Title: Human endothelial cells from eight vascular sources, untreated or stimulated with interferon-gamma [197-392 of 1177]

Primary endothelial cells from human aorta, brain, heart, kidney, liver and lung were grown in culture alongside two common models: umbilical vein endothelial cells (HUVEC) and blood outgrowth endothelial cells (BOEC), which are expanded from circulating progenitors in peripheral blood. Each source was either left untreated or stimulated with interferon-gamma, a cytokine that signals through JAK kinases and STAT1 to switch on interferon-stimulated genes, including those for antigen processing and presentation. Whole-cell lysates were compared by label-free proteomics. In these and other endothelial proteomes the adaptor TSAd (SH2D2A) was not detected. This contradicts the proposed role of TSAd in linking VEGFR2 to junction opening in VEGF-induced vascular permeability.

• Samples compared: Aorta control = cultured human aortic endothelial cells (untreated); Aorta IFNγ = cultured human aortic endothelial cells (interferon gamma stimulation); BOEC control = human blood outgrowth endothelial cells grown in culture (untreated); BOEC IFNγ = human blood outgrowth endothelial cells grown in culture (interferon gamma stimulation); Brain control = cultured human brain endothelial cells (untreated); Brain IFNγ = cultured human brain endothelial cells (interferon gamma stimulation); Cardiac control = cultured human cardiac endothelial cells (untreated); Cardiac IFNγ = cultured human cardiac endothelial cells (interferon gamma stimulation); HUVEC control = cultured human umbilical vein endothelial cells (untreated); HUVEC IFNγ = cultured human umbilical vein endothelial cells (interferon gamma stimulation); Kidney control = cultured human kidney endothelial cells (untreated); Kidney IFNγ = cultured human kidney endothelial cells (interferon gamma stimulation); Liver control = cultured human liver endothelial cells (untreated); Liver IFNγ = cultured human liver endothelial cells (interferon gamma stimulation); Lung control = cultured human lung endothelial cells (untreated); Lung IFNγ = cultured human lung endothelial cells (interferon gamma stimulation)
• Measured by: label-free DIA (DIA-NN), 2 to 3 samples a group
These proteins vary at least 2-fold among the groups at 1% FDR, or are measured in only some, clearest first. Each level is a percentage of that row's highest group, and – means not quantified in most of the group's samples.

Gene name	Aorta control	Aorta IFNγ	BOEC control	BOEC IFNγ	Brain control	Brain IFNγ	Cardiac control	Cardiac IFNγ	HUVEC control	HUVEC IFNγ	Kidney control	Kidney IFNγ	Liver control	Liver IFNγ	Lung control	Lung IFNγ
DNAH8	38	28	100	89	48	44	64	59	18	10	41	21	80	41	23	34
RIGI	27	86	47	92	27	68	34	99	20	66	36	86	30	73	39	100
CMC1	44	52	90	100	75	81	50	68	46	23	72	81	99	81	84	77
GIMAP7	35	79	16	40	18	51	27	51	57	100	21	52	29	49	23	50
HMOX1	51	19	26	10	71	26	29	14	31	17	100	57	33	13	44	17
PARD3	33	57	26	100	27	55	24	46	27	44	24	41	41	65	30	54
ESM1	29	15	100	93	22	16	32	18	17	6	25	16	34	14	21	11
METTL2A	100	73	37	12	90	76	32	42	64	64	74	61	44	23	97	82
PSME1	43	90	45	72	38	85	48	78	47	83	39	75	47	100	37	59
ICOSLG	31	23	100	85	21	17	43	36	48	43	15	7	37	32	16	13
MAN1A1	39	87	34	59	33	69	26	59	35	93	28	73	66	100	25	68
AFAP1L1	21	14	18	10	18	14	100	61	13	6	36	22	45	35	69	37
ABHD16A	45	74	69	100	38	69	55	83	43	65	43	69	58	95	43	73
IFITM3	21	55	18	51	22	69	19	51	19	48	26	53	37	100	24	46
LIMCH1	21	14	100	95	28	17	77	59	78	61	35	19	91	55	49	31
BAZ1A	50	98	35	69	60	100	36	74	44	79	47	90	37	65	48	81
MGAT5	57	25	62	23	96	42	41	27	58	26	85	36	100	39	98	47
DPF3	44	100	53	92	37	76	33	54	14	28	45	70	22	40	48	72
COLEC12	59	32	32	18	17	9	100	61	51	22	24	15	40	27	19	14
CCDC85C	38	71	37	69	40	80	35	40	37	70	41	65	30	49	46	100
PROX1	14	9	–	–	8	11	29	–	10	17	12	11	100	57	11	11
FILIP1L	21	25	100	99	22	21	44	57	26	22	20	24	45	33	20	23
TCIM	–	16	35	100	–	14	25	41	–	39	–	16	–	–	6	–
CD44	69	60	34	31	100	87	39	34	11	10	98	85	98	90	90	93
GIMAP8	39	61	17	29	23	37	39	63	65	100	26	49	28	56	30	48
NR2F1/NR2F2	62	73	19	23	53	65	40	53	80	100	41	49	36	53	46	53
PDLIM3	34	34	100	91	21	20	57	54	16	15	12	13	93	77	33	25
PLCL2	82	69	27	19	82	87	61	76	50	51	94	100	35	45	70	70
MICAL2	61	39	74	63	66	48	93	72	32	20	66	52	100	89	87	79
SLITRK4	28	20	–	–	16	12	100	94	–	–	11	12	15	19	23	17
IFI16	51	80	38	52	56	75	57	82	65	100	51	67	42	76	50	66
TBC1D1	32	79	33	63	37	89	45	64	49	100	35	99	28	73	30	83
PLEKHF1	28	64	20	57	30	73	25	59	23	64	34	100	34	60	39	90
JAG2	43	34	100	91	39	23	69	56	34	26	43	34	32	16	44	34
RGCC	12	11	47	100	7	12	39	44	12	15	11	14	9	16	14	26
ABI3BP	25	31	53	70	7	22	32	32	22	18	42	26	79	100	33	29
APOL1	44	71	62	45	29	69	29	73	16	64	24	100	22	66	18	67
ST3GAL6	100	62	53	47	76	39	79	46	39	14	85	46	70	24	42	21
CKS1B	67	69	25	15	94	100	18	9	78	62	54	60	16	22	41	34
SCYL3	34	79	45	88	46	69	40	86	56	100	32	66	41	83	33	48
FGD4	41	26	100	71	46	28	58	45	27	18	36	29	37	30	39	29
ACYP2	21	28	82	74	16	33	67	71	58	52	30	33	100	74	30	24
CERK	64	25	100	50	82	33	67	37	56	29	56	38	56	32	54	41
THBD	80	43	100	70	34	23	93	56	21	7	40	27	46	22	72	40
ACTA1	33	25	51	68	20	34	86	77	25	27	28	36	52	100	41	39
MCM6	62	62	14	10	100	95	18	23	78	70	63	61	17	18	40	43
SPNS2	17	11	60	93	16	11	100	59	38	51	23	–	54	28	8	15
LMTK2	37	100	24	56	29	75	36	68	31	48	43	83	28	67	45	83
PCDH12	24	19	47	46	34	13	100	34	29	19	48	19	36	18	73	20
METTL5	83	78	63	19	100	83	64	62	89	76	69	67	73	72	68	59
PALD1	10	7	68	62	10	7	100	94	38	34	13	8	44	39	13	9
P3H2	22	20	100	67	18	27	27	29	44	39	25	20	44	52	27	27
CCN1	31	33	100	80	26	31	50	54	22	24	23	25	47	39	22	27
VGLL4	88	92	28	19	55	74	43	42	100	99	67	62	39	51	53	42
AKAP12	24	36	62	100	20	25	41	53	22	33	28	32	40	59	37	44
STEAP3	58	43	42	29	100	65	74	51	38	19	77	50	70	55	81	57
PLA2G4C	15	12	100	59	9	8	39	35	16	10	20	11	29	17	21	16
LSM2	44	42	33	17	37	48	53	56	96	100	27	19	36	80	33	30
TNFRSF10C	47	13	100	58	69	26	82	28	47	12	46	26	91	48	61	24
ASPH	56	61	89	100	42	46	43	45	32	36	44	54	74	76	55	64
COL13A1	85	100	18	27	92	98	53	45	24	22	74	82	51	58	76	88
ANGPT2	21	10	77	36	23	11	42	21	25	12	21	12	100	58	26	13
P4HA2	33	33	87	100	30	29	55	54	25	25	37	35	77	83	43	49
RHOB	36	23	92	100	37	20	65	37	52	39	29	20	47	26	43	38
PALM	22	35	77	78	16	30	76	76	77	100	11	15	64	69	24	20
TLR3	38	79	12	58	22	72	18	62	22	51	49	100	34	61	43	65
PCDH10	95	99	15	19	46	42	65	100	66	67	57	53	–	–	23	43
EMCN	49	39	59	45	12	16	100	61	53	45	73	25	58	44	34	22
PTPRF	45	38	100	93	40	33	64	60	57	34	37	28	28	28	29	26
DOCK5	42	41	37	39	61	66	52	64	17	19	53	55	100	89	51	51
APOBEC3F	31	80	32	76	22	78	24	64	45	84	33	92	31	100	29	77
PLIN2	22	31	21	27	80	100	29	33	12	18	51	70	28	37	39	63
AK5	18	12	–	–	14	10	21	12	8	–	56	42	100	66	22	15
CPNE8	47	98	25	42	41	85	41	97	33	83	52	100	42	72	38	80
NSD2	69	58	20	18	100	77	30	23	76	60	60	48	23	14	40	32
FRMD6	49	30	100	52	52	31	58	46	32	23	49	38	84	51	50	35
ANXA3	23	25	100	93	33	33	49	54	10	12	32	33	17	19	37	40
SLFN11	39	73	11	25	75	100	12	29	66	91	54	91	28	54	44	71
ACOX2	36	31	61	32	34	26	73	100	82	74	–	9	46	41	26	21
HMCN1	37	36	38	39	16	13	59	43	100	79	18	18	25	27	20	14
DMTN	18	15	32	24	22	16	49	23	34	29	33	24	100	71	51	42
TRIM22	51	89	45	75	49	81	50	87	59	100	49	93	40	81	51	87
CX3CL1	–	33	–	100	–	29	–	32	–	37	–	20	–	26	–	48
SLC39A1	43	39	44	22	62	55	74	54	100	60	46	31	72	49	45	36
KCTD3	54	95	35	63	62	100	34	60	49	63	37	81	42	76	44	84
MCM7	62	65	14	12	100	96	17	24	76	69	63	68	17	19	44	41
EHD3	36	33	92	100	25	34	42	49	81	83	31	34	64	68	20	27
ZNFX1	48	87	53	87	37	66	58	100	41	73	45	80	51	87	53	98
MCM2	61	58	13	11	100	90	16	22	68	63	58	60	19	17	39	30
TXNIP	25	55	21	52	31	76	30	57	62	100	34	64	50	72	26	70
AMPH	33	20	–	–	24	11	–	–	100	78	–	–	–	–	–	–
RPL18A	55	56	100	94	78	72	48	50	46	42	94	94	78	62	77	78
FAM171A2	50	35	65	53	63	33	77	45	100	70	59	34	75	37	48	29
DDX60L	44	96	39	72	43	76	33	63	46	93	45	100	43	78	22	67
PON2	30	29	97	100	35	37	69	65	49	45	47	37	81	75	35	38
PXK	41	68	35	58	41	72	32	64	39	75	52	98	59	100	49	82
NR2F2	64	81	22	34	60	86	38	43	74	100	55	61	47	54	36	46
GCA	51	61	9	17	24	34	82	100	81	91	38	42	44	47	19	21
NENF	64	62	68	100	57	59	88	95	22	24	66	67	88	82	77	71
COL4A1	14	17	100	100	16	13	39	31	14	17	16	14	36	31	17	22
SAMD4A	31	37	87	100	29	37	48	47	23	28	36	41	46	41	38	46
LTBP2	33	27	100	74	33	25	43	29	47	28	38	26	21	13	36	21
SLC2A1	21	25	100	80	25	29	24	24	26	25	15	21	21	24	33	37
ECD	88	58	78	64	100	68	84	65	77	53	85	69	61	38	82	69
BST1	69	68	87	100	23	27	64	58	18	21	64	61	96	85	44	40
APOBEC3C	45	55	16	23	23	36	93	100	30	41	40	39	41	74	51	26
C1QTNF6	17	28	–	11	19	47	12	56	53	100	–	20	21	54	11	36
OGFRL1	30	36	100	82	35	42	57	42	20	18	45	49	39	35	34	37
TCAF2	38	76	60	100	38	95	34	62	23	53	38	87	35	61	46	98
MAGED4	45	26	39	36	41	29	23	13	87	69	51	28	100	66	45	33
TRIM56	65	100	58	95	53	91	57	96	64	94	49	97	62	80	59	98
ENTPD1	18	16	32	31	37	29	20	15	100	92	30	29	12	10	28	20
SYVN1	26	34	86	100	33	32	64	58	49	42	52	35	63	58	38	41
EMP3	33	33	67	60	67	64	33	36	32	22	100	79	50	62	80	69
HNMT	51	39	–	27	23	32	46	51	78	100	34	35	27	34	26	33
CDK1	62	63	15	10	100	89	17	19	76	59	53	49	18	18	36	35
ACTG2/ACTA1	26	25	68	90	24	31	65	68	22	28	27	43	71	100	40	52
STEAP1	39	47	17	23	84	83	–	17	100	71	61	52	23	23	23	23
UGCG	24	37	60	100	25	49	33	84	27	43	23	41	29	60	23	37
SLC1A4	41	35	65	57	19	24	65	57	64	42	54	53	100	99	59	58
CD320	100	54	63	49	85	43	60	30	63	28	59	41	54	37	62	28
MCM5	62	63	15	12	100	92	17	24	69	66	59	64	19	20	44	48
ALDH5A1	29	18	69	36	–	–	35	36	100	69	24	–	63	55	13	–
KANK1	46	60	52	100	36	43	39	68	20	23	29	47	36	40	31	47
SEMA6B	42	21	100	66	55	28	89	68	48	26	52	33	45	34	48	29
AFF1	45	69	35	65	43	74	44	65	57	100	59	83	30	68	37	69
ENC1	17	33	42	100	17	17	42	67	11	30	23	25	47	64	26	40
IDS	38	33	96	100	25	27	79	55	24	29	36	30	47	36	55	44
PTX3	74	52	100	74	64	46	49	69	28	22	43	47	83	76	43	45
MYO6	39	44	100	97	35	39	60	63	42	41	40	43	43	48	38	40
SEL1L3	62	42	100	55	42	27	65	58	42	15	54	32	84	57	54	34
HIC1	44	22	37	–	62	45	39	33	–	10	31	38	100	30	59	57
PLCL1	52	44	43	81	100	91	20	76	58	52	84	63	13	12	78	70
SLC25A29	86	44	100	61	69	38	78	49	81	52	77	51	82	42	90	50
MMP15	53	38	100	36	46	25	98	63	93	37	89	37	44	43	62	52
PKP2	41	46	94	100	46	80	58	81	–	–	–	–	34	40	10	15
PPIC	44	38	94	100	50	41	40	54	32	31	45	43	70	63	48	54
ECM1	15	18	100	52	14	10	75	42	13	18	31	18	20	30	34	29
PCDHB15	68	23	81	100	–	–	66	66	49	43	–	12	65	57	22	–
SKAP2	–	37	12	17	–	50	–	43	–	100	–	78	–	52	–	59
ERI1	50	72	21	31	59	100	29	44	39	52	39	60	30	46	34	58
DKK3	27	25	25	42	29	30	30	29	11	11	39	49	100	58	45	51
PDIA5	35	35	96	100	36	38	59	62	40	40	51	52	73	73	54	52
COL1A1	17	20	60	60	15	27	41	36	25	27	23	25	100	95	24	34
PBX1	34	26	–	–	24	23	34	27	100	100	28	14	65	64	30	35
RRM1	64	54	26	22	100	88	38	34	73	58	72	69	26	26	70	61
LRIG3	36	84	18	50	19	41	33	70	49	100	26	55	25	30	16	22
SLC19A1	81	40	75	42	100	49	50	22	81	39	77	34	58	27	58	32
KLHL9/KLHL13	75	47	71	51	67	46	75	54	100	58	64	44	44	36	60	43
SLC38A2	75	63	79	75	48	43	65	62	44	29	46	48	100	100	50	35
SLC4A2	90	57	74	40	82	50	56	39	100	76	94	53	61	43	95	52
PLPP1	16	18	18	20	15	21	30	37	18	28	14	28	91	100	27	22
SRGN	40	60	41	100	44	61	29	44	19	21	28	40	37	70	27	31
SLC7A1	62	22	37	19	100	50	36	20	43	17	46	25	77	36	52	24
SBNO2	20	85	–	66	–	71	36	93	24	91	22	84	25	58	–	100
POLD3	70	68	24	26	92	100	35	42	74	73	66	68	37	41	72	68
PKIA	80	46	73	43	94	58	24	12	56	38	34	33	62	42	100	30
PANX1	23	54	19	68	45	92	15	45	18	43	41	100	27	80	44	91
EPB41L1	42	28	83	78	41	31	95	95	100	94	29	20	67	46	42	35
GPRC5B	13	12	57	33	25	16	100	63	20	12	12	13	45	33	29	28
FOXP1	77	92	25	32	79	89	45	47	97	100	64	79	59	61	64	67
CD55	33	33	79	100	40	42	58	55	32	31	47	42	51	43	52	63
FAM210B	14	19	57	43	23	26	100	65	32	37	48	43	27	36	47	40
CD93	33	19	100	75	45	30	87	54	60	33	59	40	37	29	69	44
CLEC11A	100	77	36	30	93	75	47	49	21	17	71	74	64	57	70	62
SLC2A3	25	49	30	82	59	100	13	42	39	75	45	69	52	90	48	84
NOTCH4	18	15	68	58	50	31	100	77	20	13	30	18	30	26	30	38
MCM4	61	65	14	13	98	100	18	25	70	69	66	69	17	19	43	38
FAM111A	54	88	–	36	61	100	–	63	38	59	41	90	31	58	43	78
CHKA	68	35	92	51	73	43	91	52	77	36	100	58	80	45	74	50
H1-1	52	44	15	12	48	49	27	35	82	100	40	54	27	25	26	33
IL6ST	40	51	45	100	35	44	28	53	32	55	37	56	46	54	34	49
ARHGAP29	57	64	100	94	59	66	82	81	47	42	68	73	52	54	63	67
PLOD1	26	26	100	85	25	21	50	46	27	25	32	30	44	46	35	32
RAB3B	91	76	100	83	73	55	69	66	19	18	31	41	67	50	57	50
ZNHIT1	74	81	44	82	64	80	16	100	55	90	76	100	46	89	30	89
COL1A2	25	30	74	64	19	38	36	38	41	32	36	36	97	100	31	44
MARCHF3	46	47	65	72	42	58	65	100	22	21	48	80	54	78	57	88
PNKD	29	35	93	100	49	45	71	62	50	58	53	49	68	62	32	40
LIFR	26	41	15	69	29	41	28	66	43	100	36	73	35	54	44	59
PML	36	75	60	100	33	66	53	80	33	63	41	77	51	83	49	86
MYO1D	46	45	100	90	32	28	56	54	42	38	40	34	41	34	48	46
SH3BP4	63	54	100	100	53	43	65	61	51	46	54	49	48	35	53	44
WWP1	75	71	100	95	53	39	80	79	39	22	67	64	62	70	93	77
POFUT2	28	24	100	88	29	25	38	43	32	26	34	30	55	56	43	40
BAZ2A	53	97	46	78	56	100	37	68	53	92	52	83	50	74	56	91
IFITM1/IFITM3/IFITM2	19	48	13	35	15	41	23	57	20	58	26	75	35	100	14	35
DAAM1	54	29	72	77	32	20	100	71	35	24	28	22	50	31	52	39
HEXD	28	63	28	95	27	55	21	72	47	100	28	68	40	46	34	72
ENG	42	35	87	100	34	30	54	47	34	27	33	35	40	42	44	47
SORBS2	23	19	99	91	33	32	80	75	23	24	49	40	100	80	37	48
DKK1	43	38	100	86	34	39	51	51	36	27	26	21	25	21	23	26
FRMD4A	61	48	100	67	57	48	99	86	43	27	70	48	62	50	73	57
COL3A1	24	19	46	39	14	32	37	42	42	42	21	25	70	100	25	26
CCND1	67	53	85	72	66	63	90	100	25	19	78	88	84	87	90	91
BMPR2	41	49	56	100	38	42	41	49	36	57	39	45	44	48	39	59